**Proteome of mouse embryonic tail tendon bundles from E12.5 to E14.5**

Tail tendon bundles were cut by laser-capture microdissection from C57BL/6 mouse embryos at half-day steps between embryonic day 12.5 and 14.5. Ordered bundles of collagen fibrils first appear in these tendons between E13.5 and E14.5. The study asked whether soluble collagen builds up in the spaces between cells before fibrils form. The extraction recovers free collagen more readily than collagen locked into insoluble fibrils.

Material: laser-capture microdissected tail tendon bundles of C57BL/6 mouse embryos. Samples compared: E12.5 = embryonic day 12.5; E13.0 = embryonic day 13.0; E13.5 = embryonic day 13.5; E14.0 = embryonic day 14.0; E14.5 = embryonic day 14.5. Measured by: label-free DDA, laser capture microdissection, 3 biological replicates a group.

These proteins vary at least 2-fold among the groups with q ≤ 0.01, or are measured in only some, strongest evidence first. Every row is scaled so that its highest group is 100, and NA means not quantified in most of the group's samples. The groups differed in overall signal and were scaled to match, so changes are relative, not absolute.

Col6a3  E12.5 = <1, E13.0 = 18, E13.5 = 50, E14.0 = 58, E14.5 = 100
Akap12  E12.5 = 7, E13.0 = 28, E13.5 = 76, E14.0 = 70, E14.5 = 100
Col12a1  E12.5 = 3, E13.0 = 5, E13.5 = 100, E14.0 = 58, E14.5 = 66
Prph  E12.5 = 1, E13.0 = 25, E13.5 = 56, E14.0 = 100, E14.5 = 94
Col14a1  E12.5 = 5, E13.0 = 4, E13.5 = 100, E14.0 = 18, E14.5 = 39
Crtap  E12.5 = 9, E13.0 = 22, E13.5 = 66, E14.0 = 50, E14.5 = 100
Anxa5  E12.5 = 10, E13.0 = 13, E13.5 = 48, E14.0 = 37, E14.5 = 100
Sorcs2  E12.5 = 10, E13.0 = 20, E13.5 = 45, E14.0 = 42, E14.5 = 100
Itga5  E12.5 = 11, E13.0 = 13, E13.5 = 24, E14.0 = 38, E14.5 = 100
Col6a2  E12.5 = 8, E13.0 = 16, E13.5 = 100, E14.0 = 73, E14.5 = 90
Ahnak  E12.5 = 14, E13.0 = 18, E13.5 = 100, E14.0 = 68, E14.5 = 59
Myadm  E12.5 = 15, E13.0 = 39, E13.5 = 100, E14.0 = 60, E14.5 = 57
Anxa6  E12.5 = 24, E13.0 = 50, E13.5 = 80, E14.0 = 85, E14.5 = 100
Tial1  E12.5 = 85, E13.0 = 100, E13.5 = 98, E14.0 = 30, E14.5 = 11
Dcn  E12.5 = NA, E13.0 = 16, E13.5 = 70, E14.0 = 65, E14.5 = 100
Nudt11/Nudt10  E12.5 = 13, E13.0 = 13, E13.5 = 16, E14.0 = NA, E14.5 = 100
Nid2  E12.5 = 16, E13.0 = 38, E13.5 = 51, E14.0 = 77, E14.5 = 100
Actc1/Acta2/Actg2  E12.5 = 18, E13.0 = 66, E13.5 = 71, E14.0 = 81, E14.5 = 100
Cald1  E12.5 = 23, E13.0 = 46, E13.5 = 100, E14.0 = 81, E14.5 = 72
Trip12  E12.5 = 50, E13.0 = 100, E13.5 = 70, E14.0 = 43, E14.5 = 18
Igf2r  E12.5 = 27, E13.0 = 50, E13.5 = 65, E14.0 = 66, E14.5 = 100
Cthrc1  E12.5 = 19, E13.0 = 34, E13.5 = 33, E14.0 = 50, E14.5 = 100
Plod3  E12.5 = 22, E13.0 = 19, E13.5 = 68, E14.0 = 78, E14.5 = 100
Plrg1  E12.5 = 100, E13.0 = 58, E13.5 = 80, E14.0 = 63, E14.5 = 20
Lrp1  E12.5 = 26, E13.0 = 27, E13.5 = 61, E14.0 = 63, E14.5 = 100
Rrbp1  E12.5 = 34, E13.0 = 66, E13.5 = 100, E14.0 = 70, E14.5 = 69
Igf2bp1  E12.5 = 100, E13.0 = 86, E13.5 = 52, E14.0 = 45, E14.5 = 38
Fn1  E12.5 = 34, E13.0 = 46, E13.5 = 69, E14.0 = 80, E14.5 = 100
Epb41l2  E12.5 = 36, E13.0 = 86, E13.5 = 98, E14.0 = 100, E14.5 = 91
Nucb1  E12.5 = 36, E13.0 = 43, E13.5 = 46, E14.0 = 73, E14.5 = 100
Mthfd1  E12.5 = 100, E13.0 = 67, E13.5 = 46, E14.0 = 48, E14.5 = 39
Rpl10/Rpl10l  E12.5 = 58, E13.0 = 51, E13.5 = 100, E14.0 = 45, E14.5 = 40
Pdia6  E12.5 = 43, E13.0 = 46, E13.5 = 58, E14.0 = 68, E14.5 = 100
Plec  E12.5 = 40, E13.0 = 59, E13.5 = 100, E14.0 = 96, E14.5 = 75
Rps21  E12.5 = 91, E13.0 = 72, E13.5 = 100, E14.0 = 63, E14.5 = 43
Vdac1  E12.5 = 45, E13.0 = 48, E13.5 = 50, E14.0 = 71, E14.5 = 100
Pebp1  E12.5 = 66, E13.0 = 45, E13.5 = 50, E14.0 = 49, E14.5 = 100

Extracellular matrix proteins are prominent among the rising rows: collagens XII and XIV and collagen VI alpha-2 are highest at E13.5, while collagen VI alpha-3, decorin, fibronectin and the collagen-modifying proteins Crtap and Plod3 are highest at E14.5. The neuronal filament peripherin also increases, which probably reflects developing nerve next to the tendons caught in the dissection rather than tendon cells themselves. The RNA-binding proteins Igf2bp1 and Tial1 decline over the same window.